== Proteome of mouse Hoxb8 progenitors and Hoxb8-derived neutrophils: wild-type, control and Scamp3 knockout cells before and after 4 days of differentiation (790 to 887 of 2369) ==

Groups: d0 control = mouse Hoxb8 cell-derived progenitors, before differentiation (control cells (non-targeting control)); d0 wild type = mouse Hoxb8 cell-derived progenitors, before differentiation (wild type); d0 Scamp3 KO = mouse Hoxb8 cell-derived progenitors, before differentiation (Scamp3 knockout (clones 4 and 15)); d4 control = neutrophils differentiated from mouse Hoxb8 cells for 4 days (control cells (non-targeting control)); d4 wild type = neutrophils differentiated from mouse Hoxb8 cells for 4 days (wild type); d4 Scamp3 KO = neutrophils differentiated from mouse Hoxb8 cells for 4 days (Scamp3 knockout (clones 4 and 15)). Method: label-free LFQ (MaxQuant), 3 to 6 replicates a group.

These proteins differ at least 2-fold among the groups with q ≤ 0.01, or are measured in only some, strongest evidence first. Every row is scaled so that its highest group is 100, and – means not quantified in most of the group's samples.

DNA repair nuclease/redox regulator APEX1 (Apex1) [P28352] [d0 control = 91, d0 wild type = 100, d0 Scamp3 KO = 94, d4 control = 41, d4 wild type = 46, d4 Scamp3 KO = 30]
Hexokinase-3 (Hk3) [Q3TRM8] [d0 control = 32, d0 wild type = 58, d0 Scamp3 KO = 39, d4 control = 74, d4 wild type = 100, d4 Scamp3 KO = 67]
Small ribosomal subunit protein uS8 (Rps15a) [P62245] [d0 control = 90, d0 wild type = 90, d0 Scamp3 KO = 100, d4 control = 41, d4 wild type = 29, d4 Scamp3 KO = 36]
RNA cytosine C(5)-methyltransferase NSUN2 (Nsun2) [Q1HFZ0] [d0 control = 100, d0 wild type = 94, d0 Scamp3 KO = 79, d4 control = 40, d4 wild type = 25, d4 Scamp3 KO = 34]
Macrophage migration inhibitory factor (Mif) [P34884] [d0 control = 90, d0 wild type = 89, d0 Scamp3 KO = 100, d4 control = 29, d4 wild type = 46, d4 Scamp3 KO = 26]
NADH dehydrogenase [ubiquinone] iron-sulfur protein 6, mitochondrial (Ndufs6) [P52503] [d0 control = 85, d0 wild type = 52, d0 Scamp3 KO = 100, d4 control = 26, d4 wild type = 20, d4 Scamp3 KO = 39]
Programmed cell death protein 10 (Pdcd10) [Q8VE70] [d0 control = 29, d0 wild type = 42, d0 Scamp3 KO = 38, d4 control = 85, d4 wild type = 100, d4 Scamp3 KO = 73]
Transcription factor BTF3 (Btf3) [Q64152] [d0 control = 78, d0 wild type = 93, d0 Scamp3 KO = 100, d4 control = 31, d4 wild type = 32, d4 Scamp3 KO = 26]
Putative divalent cation/proton antiporter TMEM165 (Tmem165) [P52875] [d0 control = 35, d0 wild type = 40, d0 Scamp3 KO = 24, d4 control = 67, d4 wild type = 100, d4 Scamp3 KO = 74]
Parkinson disease protein 7 homolog (Park7) [Q99LX0] [d0 control = 100, d0 wild type = 96, d0 Scamp3 KO = 93, d4 control = 40, d4 wild type = 39, d4 Scamp3 KO = 25]
Glutathione peroxidase 1 (Gpx1) [P11352] [d0 control = 44, d0 wild type = 100, d0 Scamp3 KO = 37, d4 control = –, d4 wild type = 9, d4 Scamp3 KO = –]
Large ribosomal subunit protein mL40 (Mrpl40) [Q9Z2Q5] [d0 control = 80, d0 wild type = 100, d0 Scamp3 KO = 94, d4 control = 27, d4 wild type = 29, d4 Scamp3 KO = 51]
Actin nucleation-promoting factor WAS (Was) [P70315] [d0 control = 29, d0 wild type = 34, d0 Scamp3 KO = 32, d4 control = 100, d4 wild type = 97, d4 Scamp3 KO = 79]
EF-hand domain-containing protein D2 (Efhd2) [Q9D8Y0] [d0 control = 28, d0 wild type = 33, d0 Scamp3 KO = 30, d4 control = 88, d4 wild type = 100, d4 Scamp3 KO = 67]
Cell division control protein 42 homolog (Cdc42) [P60766] [d0 control = 26, d0 wild type = 30, d0 Scamp3 KO = 34, d4 control = 85, d4 wild type = 100, d4 Scamp3 KO = 65]
Tripartite motif-containing 12C (Trim12c) [D3Z3L3] [d0 control = 26, d0 wild type = 24, d0 Scamp3 KO = 31, d4 control = 93, d4 wild type = 100, d4 Scamp3 KO = 78]
Protein phosphatase 1 regulatory subunit 12A (Ppp1r12a) [Q9DBR7] [d0 control = 26, d0 wild type = 31, d0 Scamp3 KO = 30, d4 control = 74, d4 wild type = 100, d4 Scamp3 KO = 76]
Serine/threonine-protein kinase 4 (Stk4) [Q9JI11] [d0 control = 33, d0 wild type = 40, d0 Scamp3 KO = 35, d4 control = 88, d4 wild type = 100, d4 Scamp3 KO = 97]
Bcl-2-like protein 1 (Bcl2l1) [Q64373] [d0 control = 25, d0 wild type = 35, d0 Scamp3 KO = 28, d4 control = 61, d4 wild type = 64, d4 Scamp3 KO = 100]
RNA-binding protein PNO1 (Pno1) [Q9CPS7] [d0 control = 70, d0 wild type = 86, d0 Scamp3 KO = 100, d4 control = 16, d4 wild type = –, d4 Scamp3 KO = 24]
Poly(U)-binding-splicing factor PUF60 (Puf60) [Q3UEB3] [d0 control = 89, d0 wild type = 100, d0 Scamp3 KO = 93, d4 control = 42, d4 wild type = 47, d4 Scamp3 KO = 33]
Serine/threonine-protein phosphatase 4 regulatory subunit 2 (Ppp4r2) [Q0VGB7] [d0 control = 100, d0 wild type = 92, d0 Scamp3 KO = 72, d4 control = 21, d4 wild type = 42, d4 Scamp3 KO = 12]
Small ribosomal subunit protein eS4 (Rps4x) [P62702] [d0 control = 99, d0 wild type = 100, d0 Scamp3 KO = 99, d4 control = 40, d4 wild type = 39, d4 Scamp3 KO = 39]
Large ribosomal subunit protein uL29 (Rpl35) [Q6ZWV7] [d0 control = 100, d0 wild type = 63, d0 Scamp3 KO = 92, d4 control = 36, d4 wild type = 23, d4 Scamp3 KO = 25]
Low affinity immunoglobulin gamma Fc region receptor II (Fcgr2) [P08101] [d0 control = 56, d0 wild type = 45, d0 Scamp3 KO = 27, d4 control = 100, d4 wild type = 54, d4 Scamp3 KO = 71]
ATP-dependent RNA helicase DDX18 (Ddx18) [Q8K363] [d0 control = 100, d0 wild type = 79, d0 Scamp3 KO = 87, d4 control = 23, d4 wild type = 8, d4 Scamp3 KO = 6]
Guanine nucleotide-binding protein G(q) subunit alpha (Gnaq) [P21279] [d0 control = 34, d0 wild type = 38, d0 Scamp3 KO = 36, d4 control = 88, d4 wild type = 80, d4 Scamp3 KO = 100]
Deoxyhypusine hydroxylase (Dohh) [Q99LN9] [d0 control = 91, d0 wild type = 100, d0 Scamp3 KO = 94, d4 control = –, d4 wild type = –, d4 Scamp3 KO = 20]
Actin-related protein 3 (Actr3) [Q99JY9] [d0 control = 32, d0 wild type = 33, d0 Scamp3 KO = 29, d4 control = 89, d4 wild type = 100, d4 Scamp3 KO = 68]
Thymidylate synthase (Tyms) [P07607] [d0 control = 70, d0 wild type = 92, d0 Scamp3 KO = 100, d4 control = 16, d4 wild type = 21, d4 Scamp3 KO = 37]
Serine/threonine-protein kinase 38 (Stk38) [Q91VJ4] [d0 control = 30, d0 wild type = 31, d0 Scamp3 KO = 30, d4 control = 100, d4 wild type = 84, d4 Scamp3 KO = 73]
Nuclear factor NF-kappa-B p100 subunit (Nfkb2) [Q9WTK5] [d0 control = 31, d0 wild type = 22, d0 Scamp3 KO = 31, d4 control = 100, d4 wild type = 64, d4 Scamp3 KO = 84]
Uridine 5'-monophosphate synthase (Umps) [P13439] [d0 control = 78, d0 wild type = 91, d0 Scamp3 KO = 100, d4 control = 37, d4 wild type = 32, d4 Scamp3 KO = 41]
Eukaryotic translation initiation factor 1 (Eif1/Eif1b) [P48024] [d0 control = 91, d0 wild type = 93, d0 Scamp3 KO = 100, d4 control = 50, d4 wild type = 57, d4 Scamp3 KO = 31]
WD repeat-containing protein 1 (Wdr1) [O88342] [d0 control = 29, d0 wild type = 26, d0 Scamp3 KO = 27, d4 control = 100, d4 wild type = 88, d4 Scamp3 KO = 96]
Peflin (Pef1) [Q8BFY6] [d0 control = 29, d0 wild type = 31, d0 Scamp3 KO = 29, d4 control = 100, d4 wild type = 77, d4 Scamp3 KO = 88]
Drebrin-like protein (Dbnl) [Q62418] [d0 control = 29, d0 wild type = 33, d0 Scamp3 KO = 34, d4 control = 98, d4 wild type = 100, d4 Scamp3 KO = 74]
Neutrophil collagenase (Mmp8) [O70138] [d0 control = –, d0 wild type = –, d0 Scamp3 KO = –, d4 control = 64, d4 wild type = 100, d4 Scamp3 KO = 34]
Gamma-soluble NSF attachment protein (Napg) [Q9CWZ7] [d0 control = 24, d0 wild type = 32, d0 Scamp3 KO = 36, d4 control = 69, d4 wild type = 100, d4 Scamp3 KO = 84]
Lysosomal alpha-glucosidase (Gaa) [P70699] [d0 control = 100, d0 wild type = 96, d0 Scamp3 KO = 88, d4 control = 48, d4 wild type = 57, d4 Scamp3 KO = 21]
Large ribosomal subunit protein eL6 (Rpl6) [P47911] [d0 control = 93, d0 wild type = 89, d0 Scamp3 KO = 100, d4 control = 41, d4 wild type = 40, d4 Scamp3 KO = 37]
Protein phosphatase 1H (Ppm1h) [Q3UYC0] [d0 control = 38, d0 wild type = 23, d0 Scamp3 KO = 25, d4 control = 99, d4 wild type = 95, d4 Scamp3 KO = 100]
Peroxisomal N(1)-acetyl-spermine/spermidine oxidase (Paox) [Q8C0L6] [d0 control = 70, d0 wild type = 100, d0 Scamp3 KO = 94, d4 control = 17, d4 wild type = 53, d4 Scamp3 KO = 35]
Lysine--tRNA ligase (Kars1) [Q99MN1] [d0 control = 93, d0 wild type = 99, d0 Scamp3 KO = 100, d4 control = 41, d4 wild type = 51, d4 Scamp3 KO = 34]
Nucleolar protein 58 (Nop58) [Q6DFW4] [d0 control = 100, d0 wild type = 90, d0 Scamp3 KO = 89, d4 control = 44, d4 wild type = 34, d4 Scamp3 KO = 38]
Histone H2AX (H2ax) [P27661] [d0 control = 17, d0 wild type = 7, d0 Scamp3 KO = 46, d4 control = 53, d4 wild type = 100, d4 Scamp3 KO = 34]
SCY1-like protein 2 (Scyl2) [Q8CFE4] [d0 control = 24, d0 wild type = 34, d0 Scamp3 KO = 29, d4 control = 80, d4 wild type = 100, d4 Scamp3 KO = 80]
Trafficking protein particle complex 8 (Trappc8) [A0A286YCX6] [d0 control = 37, d0 wild type = 39, d0 Scamp3 KO = 38, d4 control = 85, d4 wild type = 82, d4 Scamp3 KO = 100]
Histone acetyltransferase type B catalytic subunit (Hat1) [Q8BY71] [d0 control = 81, d0 wild type = 100, d0 Scamp3 KO = 97, d4 control = 31, d4 wild type = 27, d4 Scamp3 KO = 35]
Dual specificity mitogen-activated protein kinase kinase 4 (Map2k4) [P47809] [d0 control = 32, d0 wild type = 33, d0 Scamp3 KO = 37, d4 control = 87, d4 wild type = 100, d4 Scamp3 KO = 80]
TBC1 domain family member 1 (Tbc1d1) [Q60949] [d0 control = 16, d0 wild type = 28, d0 Scamp3 KO = 15, d4 control = 41, d4 wild type = 100, d4 Scamp3 KO = 45]
RNA-binding protein NOB1 (Nob1) [Q8BW10] [d0 control = 100, d0 wild type = 96, d0 Scamp3 KO = 93, d4 control = –, d4 wild type = –, d4 Scamp3 KO = 19]
Tripeptidyl-peptidase 1 (Tpp1) [O89023] [d0 control = 29, d0 wild type = 35, d0 Scamp3 KO = 28, d4 control = 100, d4 wild type = 99, d4 Scamp3 KO = 41]
Early endosome antigen 1 (Eea1) [Q8BL66] [d0 control = 28, d0 wild type = 48, d0 Scamp3 KO = 53, d4 control = 52, d4 wild type = 100, d4 Scamp3 KO = 97]
Aldo-keto reductase family 1 member C13 (Akr1c13) [Q8VC28] [d0 control = 39, d0 wild type = 100, d0 Scamp3 KO = 24, d4 control = 40, d4 wild type = 83, d4 Scamp3 KO = 31]
EH domain-binding protein 1-like protein 1 (Ehbp1l1) [Q99MS7] [d0 control = 34, d0 wild type = 33, d0 Scamp3 KO = 26, d4 control = 100, d4 wild type = 97, d4 Scamp3 KO = 89]
Insulin-degrading enzyme (Ide) [Q9JHR7] [d0 control = 97, d0 wild type = 98, d0 Scamp3 KO = 100, d4 control = 40, d4 wild type = 56, d4 Scamp3 KO = 36]
Ras-related protein Rab-2A (Rab2a) [P53994] [d0 control = 33, d0 wild type = 34, d0 Scamp3 KO = 35, d4 control = 95, d4 wild type = 73, d4 Scamp3 KO = 100]
Galactose-1-phosphate uridylyltransferase (Galt) [Q03249] [d0 control = 20, d0 wild type = 40, d0 Scamp3 KO = 22, d4 control = –, d4 wild type = 100, d4 Scamp3 KO = 32]
Glutamate-rich WD repeat-containing protein 1 (Grwd1) [Q810D6] [d0 control = 84, d0 wild type = 86, d0 Scamp3 KO = 100, d4 control = 29, d4 wild type = 39, d4 Scamp3 KO = 21]
Ragulator complex protein LAMTOR1 (Lamtor1) [Q9CQ22] [d0 control = 36, d0 wild type = 35, d0 Scamp3 KO = 42, d4 control = 88, d4 wild type = 100, d4 Scamp3 KO = 91]
Ankyrin repeat and MYND domain-containing protein 2 (Ankmy2) [Q3TPE9] [d0 control = 100, d0 wild type = 60, d0 Scamp3 KO = 59, d4 control = 29, d4 wild type = –, d4 Scamp3 KO = 21]
SH3 domain-containing kinase-binding protein 1 (Sh3kbp1) [Q8R550] [d0 control = 35, d0 wild type = 32, d0 Scamp3 KO = 30, d4 control = 96, d4 wild type = 100, d4 Scamp3 KO = 77]
Intersectin-2 (Itsn2) [Q9Z0R6] [d0 control = 50, d0 wild type = 33, d0 Scamp3 KO = 41, d4 control = 100, d4 wild type = 93, d4 Scamp3 KO = 99]
Translation initiation factor eIF2B subunit delta (Eif2b4) [Q61749] [d0 control = 87, d0 wild type = 100, d0 Scamp3 KO = 86, d4 control = –, d4 wild type = 30, d4 Scamp3 KO = 18]
Putative E3 ubiquitin-protein ligase UBR7 (Ubr7) [Q8BU04] [d0 control = 100, d0 wild type = 50, d0 Scamp3 KO = 73, d4 control = 14, d4 wild type = 10, d4 Scamp3 KO = 16]
Sodium/potassium-transporting ATPase subunit alpha-3 (Atp1a3) [Q6PIC6] [d0 control = 19, d0 wild type = 29, d0 Scamp3 KO = 23, d4 control = 94, d4 wild type = 100, d4 Scamp3 KO = 98]
Nuclear autoantigenic sperm protein (Nasp) [Q99MD9] [d0 control = 92, d0 wild type = 97, d0 Scamp3 KO = 100, d4 control = 38, d4 wild type = 40, d4 Scamp3 KO = 39]
Inositol-3-phosphate synthase 1 (Isyna1) [Q9JHU9] [d0 control = 100, d0 wild type = 92, d0 Scamp3 KO = 80, d4 control = 32, d4 wild type = 37, d4 Scamp3 KO = 25]
Disintegrin and metalloproteinase domain-containing protein 17 (Adam17) [Q9Z0F8] [d0 control = 100, d0 wild type = 70, d0 Scamp3 KO = 53, d4 control = 44, d4 wild type = 26, d4 Scamp3 KO = 36]
ATPase family AAA domain-containing protein 2 (Atad2) [Q8CDM1] [d0 control = 78, d0 wild type = 75, d0 Scamp3 KO = 100, d4 control = 23, d4 wild type = 20, d4 Scamp3 KO = 52]
UMP-CMP kinase (Cmpk1) [Q9DBP5] [d0 control = 31, d0 wild type = 36, d0 Scamp3 KO = 35, d4 control = 65, d4 wild type = 100, d4 Scamp3 KO = 67]
Serine/threonine-protein kinase Sgk3 (Sgk3) [Q9ERE3] [d0 control = 26, d0 wild type = –, d0 Scamp3 KO = 25, d4 control = 76, d4 wild type = 72, d4 Scamp3 KO = 100]
GTP-binding protein 4 (Gtpbp4) [Q99ME9] [d0 control = 96, d0 wild type = 92, d0 Scamp3 KO = 100, d4 control = 31, d4 wild type = 24, d4 Scamp3 KO = 50]
Peptidase inhibitor 16 (Pi16) [Q9ET66] [d0 control = 25, d0 wild type = 15, d0 Scamp3 KO = –, d4 control = 88, d4 wild type = 100, d4 Scamp3 KO = 52]
Eukaryotic translation initiation factor 2 subunit 1 (Eif2s1) [Q6ZWX6] [d0 control = 100, d0 wild type = 77, d0 Scamp3 KO = 80, d4 control = 47, d4 wild type = 50, d4 Scamp3 KO = 35]
Transketolase (Tkt) [P40142] [d0 control = 32, d0 wild type = 36, d0 Scamp3 KO = 35, d4 control = 92, d4 wild type = 100, d4 Scamp3 KO = 71]
Thioredoxin-related transmembrane protein 2 (Tmx2) [Q9D710] [d0 control = 67, d0 wild type = 100, d0 Scamp3 KO = 89, d4 control = 27, d4 wild type = 28, d4 Scamp3 KO = 34]
Translation initiation factor eIF2 assembly protein (Cdc123) [Q8CII2] [d0 control = 99, d0 wild type = 100, d0 Scamp3 KO = 99, d4 control = 38, d4 wild type = 21, d4 Scamp3 KO = 40]
Acyl-protein thioesterase 2 (Lypla2) [Q9WTL7] [d0 control = 36, d0 wild type = 37, d0 Scamp3 KO = 33, d4 control = 90, d4 wild type = 100, d4 Scamp3 KO = 78]
Acetyl-CoA acetyltransferase, mitochondrial (Acat1) [Q8QZT1] [d0 control = 99, d0 wild type = 100, d0 Scamp3 KO = 96, d4 control = 40, d4 wild type = 26, d4 Scamp3 KO = 38]
Peroxiredoxin-4 (Prdx4) [O08807] [d0 control = 68, d0 wild type = 97, d0 Scamp3 KO = 100, d4 control = 25, d4 wild type = 34, d4 Scamp3 KO = 44]
Fatty acid-binding protein 5 (Fabp5) [Q05816] [d0 control = 100, d0 wild type = 55, d0 Scamp3 KO = 55, d4 control = 27, d4 wild type = 13, d4 Scamp3 KO = 11]
Isocitrate dehydrogenase [NADP] cytoplasmic (Idh1) [O88844] [d0 control = 51, d0 wild type = 39, d0 Scamp3 KO = 32, d4 control = 100, d4 wild type = 95, d4 Scamp3 KO = 67]
Rho GTPase-activating protein 15 (Arhgap15) [Q811M1] [d0 control = 47, d0 wild type = 36, d0 Scamp3 KO = 39, d4 control = 83, d4 wild type = 81, d4 Scamp3 KO = 100]
Serine-threonine kinase receptor-associated protein (Strap) [Q9Z1Z2] [d0 control = 100, d0 wild type = 99, d0 Scamp3 KO = 94, d4 control = 37, d4 wild type = 47, d4 Scamp3 KO = 33]
Unconventional myosin-Ic (Myo1c) [Q9WTI7] [d0 control = 37, d0 wild type = 45, d0 Scamp3 KO = 41, d4 control = 87, d4 wild type = 73, d4 Scamp3 KO = 100]
VIP36-like protein (Lman2l) [P59481] [d0 control = 22, d0 wild type = 21, d0 Scamp3 KO = 17, d4 control = 100, d4 wild type = 47, d4 Scamp3 KO = 49]
Protoporphyrinogen oxidase (Ppox) [P51175] [d0 control = 34, d0 wild type = 28, d0 Scamp3 KO = 28, d4 control = 100, d4 wild type = 53, d4 Scamp3 KO = 82]
Integrin-linked kinase-associated serine/threonine phosphatase 2C (Ilkap) [Q8R0F6] [d0 control = 96, d0 wild type = 100, d0 Scamp3 KO = 82, d4 control = 25, d4 wild type = 56, d4 Scamp3 KO = 31]
Sarcolemmal membrane-associated protein (Slmap) [Q3URD3] [d0 control = 22, d0 wild type = 28, d0 Scamp3 KO = 29, d4 control = 69, d4 wild type = 60, d4 Scamp3 KO = 100]
Large ribosomal subunit protein uL16 (Rpl10/Rpl10l) [Q6ZWV3] [d0 control = 100, d0 wild type = 90, d0 Scamp3 KO = 99, d4 control = 57, d4 wild type = 36, d4 Scamp3 KO = 40]
Hydroxyacylglutathione hydrolase, mitochondrial (Hagh) [Q99KB8] [d0 control = 35, d0 wild type = 33, d0 Scamp3 KO = 26, d4 control = 70, d4 wild type = 100, d4 Scamp3 KO = 65]
Myeloid differentiation primary response protein MyD88 (Myd88) [P22366] [d0 control = 35, d0 wild type = 31, d0 Scamp3 KO = 32, d4 control = 76, d4 wild type = 82, d4 Scamp3 KO = 100]
Inositol 1,4,5-trisphosphate receptor-interacting protein (Itprip) [Q3TNL8] [d0 control = –, d0 wild type = 21, d0 Scamp3 KO = 21, d4 control = 52, d4 wild type = 54, d4 Scamp3 KO = 100]
Large ribosomal subunit protein uL14 (Rpl23) [P62830] [d0 control = 99, d0 wild type = 100, d0 Scamp3 KO = 97, d4 control = 37, d4 wild type = 32, d4 Scamp3 KO = 36]
Integrin alpha-6 (Itga6) [Q61739] [d0 control = 94, d0 wild type = 100, d0 Scamp3 KO = 89, d4 control = 41, d4 wild type = 21, d4 Scamp3 KO = 54]
Protein numb homolog (Numb) [Q9QZS3] [d0 control = 21, d0 wild type = 16, d0 Scamp3 KO = 13, d4 control = 56, d4 wild type = 100, d4 Scamp3 KO = 40]